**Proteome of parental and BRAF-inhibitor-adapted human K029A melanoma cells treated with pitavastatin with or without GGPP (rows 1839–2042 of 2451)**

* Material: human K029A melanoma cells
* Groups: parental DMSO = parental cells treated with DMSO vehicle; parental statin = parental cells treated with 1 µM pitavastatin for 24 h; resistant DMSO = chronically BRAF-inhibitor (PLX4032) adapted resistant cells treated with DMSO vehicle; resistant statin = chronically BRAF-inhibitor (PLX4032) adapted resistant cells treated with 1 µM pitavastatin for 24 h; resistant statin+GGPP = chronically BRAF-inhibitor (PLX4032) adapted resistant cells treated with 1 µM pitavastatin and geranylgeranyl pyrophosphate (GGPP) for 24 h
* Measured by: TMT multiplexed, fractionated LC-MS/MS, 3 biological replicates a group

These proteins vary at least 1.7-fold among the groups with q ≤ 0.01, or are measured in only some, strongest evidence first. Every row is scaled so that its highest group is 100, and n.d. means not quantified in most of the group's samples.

symbol,accession,name,parental DMSO,parental statin,resistant DMSO,resistant statin,resistant statin+GGPP
IFT70B,Q8N4P2,Intraflagellar transport protein 70B,42,42,99,100,99
ASNS,P08243,Asparagine synthetase [glutamine-hydrolyzing],53,55,90,76,100
AEBP2,Q6ZN18,Zinc finger protein AEBP2,100,94,73,52,74
RGPD8,O14715,RANBP2-like and GRIP domain-containing protein 8,92,100,55,63,54
BCCIP,Q9P287,BRCA2 and CDKN1A-interacting protein,55,54,100,86,93
RMND5A,Q9H871,E3 ubiquitin-protein transferase RMND5A,100,95,51,50,51
ATRIP,Q8WXE1,ATR-interacting protein,55,53,100,78,83
ACTN1,P12814,Alpha-actinin-1,56,55,97,95,100
MYO19,Q96H55,Unconventional myosin-XIX,57,55,95,100,98
HIF1AN,Q9NWT6,Hypoxia-inducible factor 1-alpha inhibitor,51,51,100,89,87
SLC3A2,P08195,Amino acid transporter heavy chain SLC3A2,54,58,93,97,100
RAPH1,C9K0J5,"Ras association (RalGDS/AF-6) and pleckstrin homology domains 1, isoform CRA_b",54,53,88,100,88
PSME1,Q06323,Proteasome activator complex subunit 1,56,55,100,91,91
TSEN54,Q7Z6J9,tRNA-splicing endonuclease subunit Sen54,51,53,100,85,86
TFAP2C,Q92754,Transcription factor AP-2 gamma,54,56,100,79,95
AP1AR,Q63HQ0,AP-1 complex-associated regulatory protein,97,100,55,47,54
PON2,A0A0J9YXF2,"Paraoxonase 2, isoform CRA_a",91,100,50,51,49
MRE11,P49959,Double-strand break repair protein MRE11,56,55,100,95,95
ELL,P55199,RNA polymerase II elongation factor ELL,50,54,100,89,95
FHL2,A0A0A0MSG2,Four and a half LIM domains protein 2,100,92,65,53,64
DARS2,Q6PI48,"Aspartate--tRNA ligase, mitochondrial",55,54,84,100,93
ANLN,Q9NQW6,Anillin,85,83,90,52,100
IMPDH2,P12268,Inosine-5'-monophosphate dehydrogenase 2,55,55,100,91,95
PPM1A,P35813,Protein phosphatase 1A,100,98,58,60,55
ABHD6,Q9BV23,Monoacylglycerol lipase ABHD6,96,100,54,61,48
ARHGEF1,M0QZR4,Rho guanine nucleotide exchange factor 1,55,55,94,100,96
CGGBP1,Q9UFW8,CGG triplet repeat-binding protein 1,100,94,61,54,57
ABR,A0A1C7CYZ0,Active breakpoint cluster region-related protein,56,55,90,100,97
ZNF106,H3BSS6,Zinc finger protein 106,94,100,64,54,63
CD9,G8JLH6,Tetraspanin,52,57,63,100,66
CBL,P22681,E3 ubiquitin-protein ligase CBL,58,55,95,100,97
SPAG9,O60271,C-Jun-amino-terminal kinase-interacting protein 4,99,100,54,70,63
KIF20B,Q96Q89,Kinesin-like protein KIF20B,54,56,96,63,100
FLOT2,E7EMK3,Flotillin-2,97,100,56,65,54
RAB1A,P62820,Ras-related protein Rab-1A,96,100,55,61,57
UNG,P13051,Uracil-DNA glycosylase,100,90,89,49,74
TUBB6,Q9BUF5,Tubulin beta-6 chain,100,95,56,57,55
RNASEH2B,A0A2R8Y7R8,Ribonuclease H2 subunit B,57,54,100,84,93
TMEM201,Q5SNT2,Transmembrane protein 201,100,91,58,47,60
GPRIN1,Q7Z2K8,G protein-regulated inducer of neurite outgrowth 1,94,100,62,54,66
TK1,K7ERV3,Thymidine kinase,75,67,100,50,96
NCS1,P62166,Neuronal calcium sensor 1,100,93,50,55,66
MPHOSPH6,Q99547,M-phase phosphoprotein 6,51,54,97,96,100
C6orf120,Q7Z4R8,UPF0669 protein C6orf120,47,34,76,100,85
HEATR5A,F5H619,HEAT repeat-containing protein 5A,100,100,55,63,58
MIPEP,Q99797,Mitochondrial intermediate peptidase,98,100,55,59,56
PRKACA,P17612,cAMP-dependent protein kinase catalytic subunit alpha,55,53,82,100,88
VMA12,Q8N511,Vacuolar ATPase assembly protein VMA12,100,93,45,47,48
RCN2,Q14257,Reticulocalbin-2,100,85,52,66,59
BPNT2,Q9NX62,"Golgi-resident adenosine 3',5'-bisphosphate 3'-phosphatase",56,56,99,100,95
TFDP1,Q14186,Transcription factor Dp-1,46,49,100,75,90
PCM1,Q15154,Pericentriolar material 1 protein,96,100,56,59,55
HAUS4,Q9H6D7,HAUS augmin-like complex subunit 4,53,55,100,76,89
FKBP7,Q9Y680,Peptidyl-prolyl cis-trans isomerase FKBP7,100,95,50,65,56
GUSB,P08236,Beta-glucuronidase,98,100,54,54,55
RAVER1,E9PAU2,Ribonucleoprotein PTB-binding 1,55,56,100,91,100
HIBCH,Q6NVY1,"3-hydroxyisobutyryl-CoA hydrolase, mitochondrial",97,100,56,62,55
HEBP2,Q9Y5Z4,Heme-binding protein 2,100,98,47,70,65
MALT1,Q9UDY8,Mucosa-associated lymphoid tissue lymphoma translocation protein 1,55,56,100,96,93
EEF1AKMT4-ECE2,P0DPD8,EEF1AKMT4-ECE2 readthrough transcript protein,99,100,59,50,57
SSBP1,Q04837,"Single-stranded DNA-binding protein, mitochondrial",56,55,94,100,87
DDX19A,Q9NUU7,ATP-dependent RNA helicase DDX19A,45,50,100,84,90
FRG1,Q14331,Protein FRG1,53,60,98,95,100
ZC3H7B,Q9UGR2,Zinc finger CCCH domain-containing protein 7B,100,94,58,55,61
HACL1,Q9UJ83,2-hydroxyacyl-CoA lyase 1,56,55,97,94,100
FMNL3,Q8IVF7,Formin-like protein 3,53,57,83,100,88
ZNF592,Q92610,Zinc finger protein 592,55,56,85,100,89
SSH2,F5H527,Protein phosphatase Slingshot homolog 2,100,96,54,58,49
XIAP,P98170,E3 ubiquitin-protein ligase XIAP,58,55,100,98,96
CEP135,Q66GS9,Centrosomal protein of 135 kDa,48,45,100,70,88
ATP5F1D,P30049,"ATP synthase F(1) complex subunit delta, mitochondrial",98,100,49,54,53
TTC39C,Q8N584,Tetratricopeptide repeat protein 39C,52,51,99,95,100
MRPS33,Q9Y291,Small ribosomal subunit protein mS33,53,57,94,100,89
DOHH,Q9BU89,Deoxyhypusine hydroxylase,46,46,80,76,100
XXYLT1,Q8NBI6,Xyloside xylosyltransferase 1,97,100,52,49,54
PIK3R2,O00459,Phosphatidylinositol 3-kinase regulatory subunit beta,97,100,55,61,57
POLRMT,O00411,"DNA-directed RNA polymerase, mitochondrial",97,100,55,58,61
SSR1,A0A3B3IRT8,Translocon-associated protein subunit alpha,95,100,54,65,56
LONP1,P36776,"Lon protease homolog, mitochondrial",96,100,54,65,60
MPST,P25325,3-mercaptopyruvate sulfurtransferase,100,94,48,50,48
PRKAG1,P54619,5'-AMP-activated protein kinase subunit gamma-1,55,56,100,89,98
GLMN,Q92990,Glomulin,54,53,100,88,95
FYCO1,Q9BQS8,FYVE and coiled-coil domain-containing protein 1,96,100,55,60,61
HMBS,P08397,Porphobilinogen deaminase,58,55,100,89,96
CHEK1,O14757,Serine/threonine-protein kinase Chk1,58,55,100,58,99
TRIP13,Q15645,Pachytene checkpoint protein 2 homolog,56,55,100,87,99
BAX,Q07812,Apoptosis regulator BAX,58,54,100,88,92
DDX55,Q8NHQ9,ATP-dependent RNA helicase DDX55,98,100,59,55,60
WDR26,Q9H7D7,WD repeat-containing protein 26,100,95,55,63,56
DHFR,P00374,Dihydrofolate reductase,63,54,100,60,92
AP5Z1,O43299,AP-5 complex subunit zeta-1,100,99,60,56,57
CAST,P20810,Calpastatin,55,55,92,100,88
FCHSD1,Q86WN1,F-BAR and double SH3 domains protein 1,99,100,55,67,51
DTWD1,Q8N5C7,tRNA-uridine aminocarboxypropyltransferase 1,44,43,100,63,90
RTCA,O00442,RNA 3'-terminal phosphate cyclase,55,60,100,98,98
CDK4,P11802,Cyclin-dependent kinase 4,100,90,83,53,77
DNPEP,E7ETB3,"Aspartyl aminopeptidase, isoform CRA_c",100,95,53,59,63
GSDME,O60443,Gasdermin-E,100,90,53,51,51
ILK,A0A0A0MTH3,Integrin-linked protein kinase,100,99,59,57,56
ERICH1,Q86X53,Glutamate-rich protein 1,100,86,47,49,50
MYH9,P35579,Myosin-9,100,95,53,50,57
ATP5PB,P24539,"ATP synthase peripheral stalk subunit b, mitochondrial",100,100,55,66,59
LZTS2,Q9BRK4,Leucine zipper putative tumor suppressor 2,98,100,56,65,52
NDE1,Q9NXR1,Nuclear distribution protein nudE homolog 1,100,93,56,56,58
AKT3,Q9Y243,RAC-gamma serine/threonine-protein kinase,100,100,56,61,57
TXNDC9,O14530,Thioredoxin domain-containing protein 9,100,94,69,53,70
SERPINB2,P05120,Plasminogen activator inhibitor 2,53,62,100,76,82
SUPT16H,Q9Y5B9,FACT complex subunit SPT16,57,56,97,100,100
TRIM11,Q96F44,E3 ubiquitin-protein ligase TRIM11,94,100,66,53,61
GRAMD1A,M0QZ12,GRAM domain-containing protein 1A,99,100,48,45,44
LTN1,O94822,E3 ubiquitin-protein ligase listerin,58,55,92,100,97
KIF23,Q02241,Kinesin-like protein KIF23,98,100,55,63,61
MAEA,Q7L5Y9,E3 ubiquitin-protein transferase MAEA,100,100,52,59,57
NCOA5,Q9HCD5,Nuclear receptor coactivator 5,55,58,100,94,88
USP1,O94782,Ubiquitin carboxyl-terminal hydrolase 1,90,85,100,53,83
VDAC3,Q9Y277,Non-selective voltage-gated ion channel VDAC3,96,100,55,66,58
MED6,A0A087WYL7,Mediator of RNA polymerase II transcription subunit 6,53,52,100,93,92
PPIL4,Q8WUA2,Peptidyl-prolyl cis-trans isomerase-like 4,56,56,94,100,92
JPT1,Q9UK76,Jupiter microtubule associated homolog 1,61,58,68,53,100
GINS4,Q9BRT9,DNA replication complex GINS protein SLD5,56,52,89,70,100
FBXL6,Q8N531,F-box/LRR-repeat protein 6,51,54,100,89,91
ALG13,Q9NP73,UDP-N-acetylglucosamine transferase subunit ALG13,58,48,93,85,100
AIP,O00170,AH receptor-interacting protein,57,56,92,100,90
PIK3CB,P42338,"Phosphatidylinositol 4,5-bisphosphate 3-kinase catalytic subunit beta isoform",100,97,55,65,61
TUT7,Q5VYS8,Terminal uridylyltransferase 7,55,56,80,100,79
MOB1B,Q7L9L4,MOB kinase activator 1B,100,95,79,54,68
KCTD3,Q9Y597,BTB/POZ domain-containing protein KCTD3,56,58,100,96,94
XRCC4,Q13426,DNA repair protein XRCC4,59,56,98,100,99
PJA2,O43164,E3 ubiquitin-protein ligase Praja-2,49,47,69,100,79
PLS3,P13797,Plastin-3,100,93,62,56,57
ARMC1,Q9NVT9,Armadillo repeat-containing protein 1,100,99,68,55,63
SLC27A4,Q6P1M0,Long-chain fatty acid transport protein 4,91,100,54,73,60
CHORDC1,Q9UHD1,Cysteine and histidine-rich domain-containing protein 1,63,54,87,78,100
CCNH,A0A2R8YEM2,Cyclin-H,49,47,100,70,84
FMC1,Q96HJ9,Protein FMC1 homolog,52,49,86,100,90
LOXL4,Q96JB6,Lysyl oxidase homolog 4,45,52,59,100,51
MLEC,Q14165,Malectin,93,100,55,68,61
DPH2,Q9BQC3,2-(3-amino-3-carboxypropyl)histidine synthase subunit 2,59,55,100,83,97
WDR76,Q9H967,WD repeat-containing protein 76,100,98,75,49,74
VPS18,Q9P253,Vacuolar protein sorting-associated protein 18 homolog,100,95,56,60,56
L7N2F9,L7N2F9,V-SNARE coiled-coil homology domain-containing protein,97,100,55,60,57
HDAC7,Q8WUI4,Histone deacetylase 7,53,53,96,91,100
KDM4B,F5GX28,Lysine-specific demethylase 4B,89,100,45,70,50
VPS37B,Q9H9H4,Vacuolar protein sorting-associated protein 37B,50,50,100,94,80
CEP83,Q9Y592,Centrosomal protein of 83 kDa,44,48,100,74,87
BMP2K,Q9NSY1,BMP-2-inducible protein kinase,99,100,59,48,51
HARS1,P12081,"Histidine--tRNA ligase, cytoplasmic",57,56,100,92,93
IFT81,Q8WYA0,Intraflagellar transport protein 81 homolog,60,56,99,97,100
SPR,P35270,Sepiapterin reductase,100,96,63,55,59
MMAB,Q96EY8,Corrinoid adenosyltransferase MMAB,94,100,60,62,56
CNTLN,Q9NXG0,Centlein,51,47,100,71,97
THADA,Q6YHU6,tRNA (32-2'-O)-methyltransferase regulator THADA,56,57,97,83,100
PLEKHF2,Q9H8W4,Pleckstrin homology domain-containing family F member 2,95,100,39,45,36
ANP32B,Q92688,Acidic leucine-rich nuclear phosphoprotein 32 family member B,55,54,100,91,91
TLK1,Q9UKI8,Serine/threonine-protein kinase tousled-like 1,100,94,48,46,40
LGALS3BP,Q08380,Galectin-3-binding protein,81,80,54,100,59
DMWD,Q09019,Dystrophia myotonica WD repeat-containing protein,49,51,100,79,93
PLOD3,O60568,Multifunctional procollagen lysine hydroxylase and glycosyltransferase LH3,54,59,79,100,78
STAM,Q92783,Signal transducing adapter molecule 1,100,99,50,52,51
TIMM9,Q9Y5J7,Mitochondrial import inner membrane translocase subunit Tim9,63,62,48,81,100
RACGAP1,Q9H0H5,Rac GTPase-activating protein 1,100,100,56,65,61
ARL2BP,Q9Y2Y0,ADP-ribosylation factor-like protein 2-binding protein,50,51,97,99,100
TRNT1,Q96Q11,"CCA tRNA nucleotidyltransferase 1, mitochondrial",57,58,99,100,100
ARPIN,Q7Z6K5,Arpin,100,98,57,57,58
PYGM,P11217,"Glycogen phosphorylase, muscle form",40,45,77,100,84
AGFG2,O95081,Arf-GAP domain and FG repeat-containing protein 2,46,44,100,84,87
ATP5MK,Q96IX5,"ATP synthase F(0) complex subunit k, mitochondrial",100,99,48,43,51
ACTR6,Q9GZN1,Actin-related protein 6,54,50,100,91,94
NT5DC3,Q86UY8,5'-nucleotidase domain-containing protein 3,94,100,47,58,53
RRN3,Q9NYV6,RNA polymerase I-specific transcription initiation factor RRN3,52,51,100,76,99
RAP1A,P62834,Ras-related protein Rap-1A,60,57,97,94,100
TMX2,Q9Y320,Thioredoxin-related transmembrane protein 2,100,87,59,53,77
YWHAH,Q04917,14-3-3 protein eta,100,94,54,57,56
B2M,P61769,Beta-2-microglobulin,100,92,56,99,63
WDR73,Q6P4I2,Integrator complex assembly factor WDR73,53,51,100,83,92
MED8,Q96G25,Mediator of RNA polymerase II transcription subunit 8,55,58,100,88,93
PHLDB2,Q86SQ0,Pleckstrin homology-like domain family B member 2,56,61,100,80,98
MCL1,Q07820,Induced myeloid leukemia cell differentiation protein Mcl-1,45,51,100,65,76
DR1,Q01658,Protein Dr1,58,52,81,88,100
FKBP1A,P62942,Peptidyl-prolyl cis-trans isomerase FKBP1A,100,76,33,39,46
DNLZ,Q5SXM8,DNL-type zinc finger protein,45,52,86,97,100
CHD2,O14647,Chromodomain-helicase-DNA-binding protein 2,99,100,56,71,60
MCOLN1,Q9GZU1,Mucolipin-1,100,95,48,53,46
TMED4,Q7Z7H5,Transmembrane emp24 domain-containing protein 4,97,100,56,65,58
PFKL,P17858,"ATP-dependent 6-phosphofructokinase, liver type",100,95,56,62,60
RUBCN,Q92622,Run domain Beclin-1-interacting and cysteine-rich domain-containing protein,73,100,45,68,40
AMD1,P17707,S-adenosylmethionine decarboxylase proenzyme,85,77,100,48,91
TBPL1,P62380,TATA box-binding protein-like 1,57,53,100,90,100
GOLGA4,Q13439,Golgin subfamily A member 4,99,100,59,59,58
OS9,Q13438,Protein OS-9,94,100,56,70,56
OBI1,Q5W0B1,ORC ubiquitin ligase 1,91,92,100,55,90
CNP,P09543,"2',3'-cyclic-nucleotide 3'-phosphodiesterase",100,100,61,79,56
LRRC8A,Q8IWT6,Volume-regulated anion channel subunit LRRC8A,55,53,71,100,80
DBT,P11182,"Lipoamide acyltransferase component of branched-chain alpha-keto acid dehydrogenase complex, mitochondrial",56,57,81,100,86
BOLA2,A0A087WZT3,BolA-like protein 2,61,55,99,87,100
RTEL1,Q9NZ71,Regulator of telomere elongation helicase 1,95,100,59,46,56
FAM234A,Q9H0X4,Protein FAM234A,50,55,66,100,68
PTTG1IP,P53801,Pituitary tumor-transforming gene 1 protein-interacting protein,90,100,45,49,44
MAGEC1,O60732,Melanoma-associated antigen C1,100,93,42,44,45
ESPL1,Q14674,Separin,97,92,98,55,100
MRGBP,Q9NV56,MRG/MORF4L-binding protein,56,53,91,91,100
NOLC1,Q14978,Nucleolar and coiled-body phosphoprotein 1,57,59,100,94,97
UPF3B,Q9BZI7,Regulator of nonsense transcripts 3B,100,95,60,57,59
ST13,P50502,Hsc70-interacting protein,100,93,62,56,62